## Proteome of mouse fully grown oocytes and stem-cell-derived mini-oocytes induced by four or eight transcription factors (rows 1–115 of 1848)

Mini-oocytes are oocyte-like cells made from mouse embryonic stem cells in a two-dimensional culture without supporting somatic cells. Forced expression of oocyte transcription factors (Nobox, Figla, Tbpl2 and Lhx8, or these four plus Stat3, Dynll1, Sub1 and Sohlh1) switches on an oocyte gene program without starting meiosis. The cells were grown for 21 days with stem cell factor and compared with fully grown oocytes taken from the ovaries of gonadotropin-primed mice, with the zona pellucida removed.

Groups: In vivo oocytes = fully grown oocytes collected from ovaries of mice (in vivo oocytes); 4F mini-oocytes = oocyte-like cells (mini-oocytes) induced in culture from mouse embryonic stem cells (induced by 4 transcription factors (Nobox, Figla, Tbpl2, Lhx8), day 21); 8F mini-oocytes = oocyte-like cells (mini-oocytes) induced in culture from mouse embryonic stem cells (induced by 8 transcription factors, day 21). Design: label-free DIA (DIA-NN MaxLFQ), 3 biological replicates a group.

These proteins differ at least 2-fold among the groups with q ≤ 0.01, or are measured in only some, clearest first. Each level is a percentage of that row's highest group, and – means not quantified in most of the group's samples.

Elongin B-like (Elobl): In vivo oocytes = 100, 4F mini-oocytes = 2, 8F mini-oocytes = 2; Peroxiredoxin-4 (Prdx4): In vivo oocytes = 100, 4F mini-oocytes = 1, 8F mini-oocytes = 3; Inactive 2'-5'-oligoadenylate synthase 1D (Oas1d): In vivo oocytes = 100, 4F mini-oocytes = 1, 8F mini-oocytes = 1; PRAME like 29 (Pramel29): In vivo oocytes = 100, 4F mini-oocytes = 2, 8F mini-oocytes = 3; F-box and WD-40 domain protein 19 (Fbxw19): In vivo oocytes = 100, 4F mini-oocytes = 2, 8F mini-oocytes = 3; cAMP-dependent protein kinase catalytic subunit beta (Prkacb): In vivo oocytes = 3, 4F mini-oocytes = 100, 8F mini-oocytes = 95; Histone H1.4 (H1-4): In vivo oocytes = 2, 4F mini-oocytes = 46, 8F mini-oocytes = 100; NACHT, LRR and PYD domains-containing protein 9B (Nlrp9b): In vivo oocytes = 100, 4F mini-oocytes = 3, 8F mini-oocytes = 5; Methionine-R-sulfoxide reductase B3, mitochondrial (Msrb3): In vivo oocytes = 100, 4F mini-oocytes = 2, 8F mini-oocytes = –; DNA (cytosine-5)-methyltransferase 1 (Dnmt1): In vivo oocytes = 100, 4F mini-oocytes = 4, 8F mini-oocytes = 5; Glutathione S-transferase Mu 5 (Gstm5): In vivo oocytes = 100, 4F mini-oocytes = 3, 8F mini-oocytes = 4; PH-interacting protein (Phip): In vivo oocytes = 100, 4F mini-oocytes = 1, 8F mini-oocytes = 2; Oog4 protein (Oog4): In vivo oocytes = 100, 4F mini-oocytes = 3, 8F mini-oocytes = 4; Dysferlin (Dysf): In vivo oocytes = 4, 4F mini-oocytes = 55, 8F mini-oocytes = 100; Centromere protein F (Cenpf): In vivo oocytes = 100, 4F mini-oocytes = 6, 8F mini-oocytes = 4; F-box and WD-40 domain protein 12 (Fbxw20): In vivo oocytes = 100, 4F mini-oocytes = 1, 8F mini-oocytes = 2; F-box and WD-40 domain protein 16 (Fbxw16): In vivo oocytes = 100, 4F mini-oocytes = 5, 8F mini-oocytes = 6; F-box and WD-40 domain protein 21 (Fbxw21): In vivo oocytes = 100, 4F mini-oocytes = 3, 8F mini-oocytes = 5; F-box and WD-40 domain protein 27 (Fbxw27): In vivo oocytes = 100, 4F mini-oocytes = 4, 8F mini-oocytes = 4; Regucalcin (Rgn): In vivo oocytes = 100, 4F mini-oocytes = –, 8F mini-oocytes = 3; Ferritin (Ftdc2): In vivo oocytes = 100, 4F mini-oocytes = 3, 8F mini-oocytes = 3; PC4 and SFRS1-interacting protein (Psip1): In vivo oocytes = 3, 4F mini-oocytes = 100, 8F mini-oocytes = 76.
F-box and WD-40 domain protein 22 (Fbxw22): In vivo oocytes = 100, 4F mini-oocytes = 2, 8F mini-oocytes = 2; TSC22 domain family protein 1 (Tsc22d1): In vivo oocytes = 100, 4F mini-oocytes = 6, 8F mini-oocytes = 6; DNA (cytosine-5)-methyltransferase 3A (Dnmt3a): In vivo oocytes = 100, 4F mini-oocytes = 5, 8F mini-oocytes = 15; Probable aminopeptidase NPEPL1 (Npepl1): In vivo oocytes = 6, 4F mini-oocytes = 66, 8F mini-oocytes = 100; Unconventional myosin-Ib (Myo1b): In vivo oocytes = 100, 4F mini-oocytes = 6, 8F mini-oocytes = 16; F-box and WD-40 domain protein 28 (Fbxw28): In vivo oocytes = 100, 4F mini-oocytes = 6, 8F mini-oocytes = 6; Arginase-2, mitochondrial (Arg2): In vivo oocytes = 100, 4F mini-oocytes = 7, 8F mini-oocytes = 7; Core histone macro-H2A.1 (Macroh2a1): In vivo oocytes = 5, 4F mini-oocytes = 100, 8F mini-oocytes = 63; NACHT (Nlrp2): In vivo oocytes = 100, 4F mini-oocytes = 5, 8F mini-oocytes = 9; Uridine phosphorylase 1 (Upp1): In vivo oocytes = 100, 4F mini-oocytes = 5, 8F mini-oocytes = 9; Acyl-coenzyme A thioesterase 2, mitochondrial (Acot2): In vivo oocytes = 7, 4F mini-oocytes = 100, 8F mini-oocytes = 92; Keratin, type II cytoskeletal 8 (Krt8): In vivo oocytes = 3, 4F mini-oocytes = 7, 8F mini-oocytes = 100; Lactadherin (Mfge8): In vivo oocytes = 100, 4F mini-oocytes = 2, 8F mini-oocytes = 16; Laminin subunit beta-1 (Lamb1): In vivo oocytes = 100, 4F mini-oocytes = 6, 8F mini-oocytes = 9; Mpdz: In vivo oocytes = 100, 4F mini-oocytes = 7, 8F mini-oocytes = 7; Medium-chain specific acyl-CoA dehydrogenase, mitochondrial (Acadm): In vivo oocytes = 6, 4F mini-oocytes = 85, 8F mini-oocytes = 100; A-kinase anchor protein 1, mitochondrial (Akap1): In vivo oocytes = 100, 4F mini-oocytes = 8, 8F mini-oocytes = 10; Expressed sequence C85627 (Fbxw18): In vivo oocytes = 100, 4F mini-oocytes = 3, 8F mini-oocytes = 3; Protein RUFY3 (Rufy3): In vivo oocytes = 9, 4F mini-oocytes = 100, 8F mini-oocytes = 66; Integrin alpha-V (Itgav): In vivo oocytes = 100, 4F mini-oocytes = 7, 8F mini-oocytes = 41; NACHT, LRR and PYD domains-containing protein 9A (Nlrp9a): In vivo oocytes = 100, 4F mini-oocytes = 5, 8F mini-oocytes = 10; DnaJ homolog subfamily C member 2 (Dnajc2): In vivo oocytes = 5, 4F mini-oocytes = 100, 8F mini-oocytes = 77.
Growth/differentiation factor 9 (Gdf9): In vivo oocytes = 100, 4F mini-oocytes = 5, 8F mini-oocytes = –; Ankyrin repeat, SAM and basic leucine zipper domain-containing protein 1 (Asz1): In vivo oocytes = 100, 4F mini-oocytes = 5, 8F mini-oocytes = 4; Peroxisomal acyl-coenzyme A oxidase 3 (Acox3): In vivo oocytes = 100, 4F mini-oocytes = 6, 8F mini-oocytes = 8; NACHT, LRR and PYD domains-containing protein 4B (Nlrp4b): In vivo oocytes = 100, 4F mini-oocytes = 9, 8F mini-oocytes = 18; FERM and PDZ domain-containing protein 4 (Frmpd4): In vivo oocytes = 100, 4F mini-oocytes = 1, 8F mini-oocytes = 2; Costars family protein ABRACL (Abracl): In vivo oocytes = 4, 4F mini-oocytes = 81, 8F mini-oocytes = 100; Myoferlin (Myof): In vivo oocytes = 7, 4F mini-oocytes = 8, 8F mini-oocytes = 100; Divergent protein kinase domain 2A (Dipk2a): In vivo oocytes = 100, 4F mini-oocytes = 8, 8F mini-oocytes = 10; E2 ubiquitin-conjugating enzyme (Ube2q2l): In vivo oocytes = 100, 4F mini-oocytes = 5, 8F mini-oocytes = 5; Keratin, type II cytoskeletal 7 (Krt7): In vivo oocytes = –, 4F mini-oocytes = 4, 8F mini-oocytes = 100; Dihydropyrimidinase-related protein 2 (Dpysl2): In vivo oocytes = 8, 4F mini-oocytes = 100, 8F mini-oocytes = 63; Dihydropyrimidinase-like 3 (Dpysl3): In vivo oocytes = 7, 4F mini-oocytes = 100, 8F mini-oocytes = 48; Cyclin-dependent kinase 1 (Cdk1): In vivo oocytes = 100, 4F mini-oocytes = 10, 8F mini-oocytes = 13; Cdc42 effector protein 4 (Cdc42ep4): In vivo oocytes = 7, 4F mini-oocytes = 36, 8F mini-oocytes = 100; L-lactate dehydrogenase C chain (Ldhc): In vivo oocytes = 100, 4F mini-oocytes = 10, 8F mini-oocytes = 9; Inactive 2'-5' oligoadenylate synthetase 1C (Oas1c): In vivo oocytes = 100, 4F mini-oocytes = 8, 8F mini-oocytes = 8; Dual specificity testis-specific protein kinase 2 (Tesk2): In vivo oocytes = 100, 4F mini-oocytes = 13, 8F mini-oocytes = 7; Annexin A2 (Anxa2): In vivo oocytes = 12, 4F mini-oocytes = 4, 8F mini-oocytes = 100; 14-3-3 protein sigma (Sfn): In vivo oocytes = 7, 4F mini-oocytes = 24, 8F mini-oocytes = 100; Protein Niban 1 (Niban1): In vivo oocytes = –, 4F mini-oocytes = 5, 8F mini-oocytes = 100; Keratin, type I cytoskeletal 19 (Krt19): In vivo oocytes = 4, 4F mini-oocytes = 6, 8F mini-oocytes = 100; Kelch repeat and BTB domain-containing protein 8 (Kbtbd8): In vivo oocytes = 100, 4F mini-oocytes = 11, 8F mini-oocytes = 10.
Interleukin-1 receptor accessory protein (Il1rap): In vivo oocytes = 12, 4F mini-oocytes = 100, 8F mini-oocytes = 84; Transgelin-2 (Tagln2): In vivo oocytes = –, 4F mini-oocytes = 7, 8F mini-oocytes = 100; PDZ and LIM domain protein 5 (Pdlim5): In vivo oocytes = 10, 4F mini-oocytes = 49, 8F mini-oocytes = 100; PDZ and LIM domain protein 2 (Pdlim2): In vivo oocytes = 100, 4F mini-oocytes = 8, 8F mini-oocytes = 38; Carbonic anhydrase 2 (Ca2): In vivo oocytes = –, 4F mini-oocytes = 4, 8F mini-oocytes = 100; Probable ATP-dependent RNA helicase DDX5 (Ddx5): In vivo oocytes = 10, 4F mini-oocytes = 100, 8F mini-oocytes = 64; Exosome complex component 10 (Exosc10): In vivo oocytes = 7, 4F mini-oocytes = 95, 8F mini-oocytes = 100; Galectin-3 (Lgals3): In vivo oocytes = 4, 4F mini-oocytes = 27, 8F mini-oocytes = 100; Protein FAM83G (Fam83g): In vivo oocytes = 100, 4F mini-oocytes = 9, 8F mini-oocytes = 12; Kinesin-like protein KIF23 (Kif23): In vivo oocytes = 100, 4F mini-oocytes = 3, 8F mini-oocytes = 4; (E2-independent) E3 ubiquitin-conjugating enzyme FATS (D7Ertd443e): In vivo oocytes = 100, 4F mini-oocytes = 11, 8F mini-oocytes = 8; Astacin-like metalloendopeptidase (Astl): In vivo oocytes = 100, 4F mini-oocytes = 8, 8F mini-oocytes = 10; Intersectin 2 (Itsn2): In vivo oocytes = 100, 4F mini-oocytes = 11, 8F mini-oocytes = 12; Heterogeneous nuclear ribonucleoprotein U (Hnrnpu): In vivo oocytes = 11, 4F mini-oocytes = 100, 8F mini-oocytes = 61; Receptor expression-enhancing protein 2 (Reep2): In vivo oocytes = 100, 4F mini-oocytes = 3, 8F mini-oocytes = 8; Nesprin-1 (Syne1): In vivo oocytes = 10, 4F mini-oocytes = 100, 8F mini-oocytes = 73; Annexin A11 (Anxa11): In vivo oocytes = 10, 4F mini-oocytes = 44, 8F mini-oocytes = 100; Cysteine-rich protein 2 (Crip2): In vivo oocytes = 100, 4F mini-oocytes = 8, 8F mini-oocytes = 19; Caspase-6 (Casp6): In vivo oocytes = 3, 4F mini-oocytes = 100, 8F mini-oocytes = 58; A-kinase anchor protein 8 (Akap8): In vivo oocytes = 9, 4F mini-oocytes = 100, 8F mini-oocytes = 87; Serine protease HTRA1 (Htra1): In vivo oocytes = 100, 4F mini-oocytes = 7, 8F mini-oocytes = 70; Cytoskeleton-associated protein 4 (Ckap4): In vivo oocytes = 10, 4F mini-oocytes = 49, 8F mini-oocytes = 100.
Deoxyribonuclease TATDN1 (Tatdn1): In vivo oocytes = 9, 4F mini-oocytes = 100, 8F mini-oocytes = 82; Ataxin-10 (Atxn10): In vivo oocytes = –, 4F mini-oocytes = 7, 8F mini-oocytes = 100; Long-chain fatty acid transport protein 2 (Slc27a2): In vivo oocytes = 6, 4F mini-oocytes = 52, 8F mini-oocytes = 100; Semaphorin-7A (Sema7a): In vivo oocytes = 100, 4F mini-oocytes = –, 8F mini-oocytes = 4; Hippocalcin-like protein 1 (Hpcal1): In vivo oocytes = 100, 4F mini-oocytes = 6, 8F mini-oocytes = –; ubiquitinyl hydrolase 1 (Otub2): In vivo oocytes = 100, 4F mini-oocytes = 11, 8F mini-oocytes = 15; Kelch repeat and BTB (POZ) domain containing 7 (Kbtbd7): In vivo oocytes = 100, 4F mini-oocytes = 12, 8F mini-oocytes = 19; Heterogeneous nuclear ribonucleoprotein K (Hnrnpk): In vivo oocytes = 10, 4F mini-oocytes = 100, 8F mini-oocytes = 66; Myelin expression factor 2 (Myef2): In vivo oocytes = 11, 4F mini-oocytes = 100, 8F mini-oocytes = 56; Menin (Men1): In vivo oocytes = 100, 4F mini-oocytes = 10, 8F mini-oocytes = 11; Ras-related GTP-binding protein B (Rragb): In vivo oocytes = 100, 4F mini-oocytes = 6, 8F mini-oocytes = 6; Tropomyosin alpha-4 chain (Tpm4): In vivo oocytes = 40, 4F mini-oocytes = 10, 8F mini-oocytes = 100; R86 (Serpinb9b): In vivo oocytes = –, 4F mini-oocytes = 5, 8F mini-oocytes = 100; FMR1-interacting protein NUFIP2 (Nufip2): In vivo oocytes = 5, 4F mini-oocytes = 91, 8F mini-oocytes = 100; Serine/threonine-protein kinase Nek9 (Nek9): In vivo oocytes = 13, 4F mini-oocytes = 99, 8F mini-oocytes = 100; Probable ATP-dependent RNA helicase DDX27 (Ddx27): In vivo oocytes = 9, 4F mini-oocytes = 94, 8F mini-oocytes = 100; Matrin-3 (Matr3): In vivo oocytes = 13, 4F mini-oocytes = 100, 8F mini-oocytes = 62; Lambda-crystallin homolog (Cryl1): In vivo oocytes = 100, 4F mini-oocytes = 7, 8F mini-oocytes = 9; Platelet endothelial cell adhesion molecule (Pecam1): In vivo oocytes = 100, 4F mini-oocytes = 9, 8F mini-oocytes = 19; 2,4-dienoyl-CoA reductase [(3E)-enoyl-CoA-producing], mitochondrial (Decr1): In vivo oocytes = 14, 4F mini-oocytes = 73, 8F mini-oocytes = 100; Septin-9 (Septin9): In vivo oocytes = 13, 4F mini-oocytes = 6, 8F mini-oocytes = 100; 1-phosphatidylinositol 4,5-bisphosphate phosphodiesterase gamma-2 (Plcg2): In vivo oocytes = 12, 4F mini-oocytes = 100, 8F mini-oocytes = 76.
Polyadenylate-binding protein 1-like (Pabpc1l): In vivo oocytes = 100, 4F mini-oocytes = 9, 8F mini-oocytes = 9; Phosphatidate phosphatase LPIN2 (Lpin2): In vivo oocytes = 100, 4F mini-oocytes = 7, 8F mini-oocytes = 8; WD repeat-containing protein 82 (Wdr82): In vivo oocytes = 100, 4F mini-oocytes = 9, 8F mini-oocytes = 13; Retinoic acid early-inducible protein 1-beta (Raet1b): In vivo oocytes = 100, 4F mini-oocytes = 10, 8F mini-oocytes = –; cAMP-dependent protein kinase catalytic subunit alpha (Prkaca): In vivo oocytes = 8, 4F mini-oocytes = 100, 8F mini-oocytes = 63.

Proteins that peak in the in vivo oocytes and are at only a few percent in mini-oocytes include oocyte-restricted factors such as several Fbxw family F-box proteins, Nlrp9b, Oog4, Pramel29 and Elobl, as well as the DNA methyltransferase Dnmt1; Dnmt3a is also much lower (5% in 4F and 15% in 8F mini-oocytes). Mini-oocytes are higher in linker histone H1.4, macroH2A.1 and Psip1. The natural oocytes were pooled from far fewer cells than the mini-oocytes, so fewer proteins are detected in them, and low-abundance proteins that are not detected there may still be present.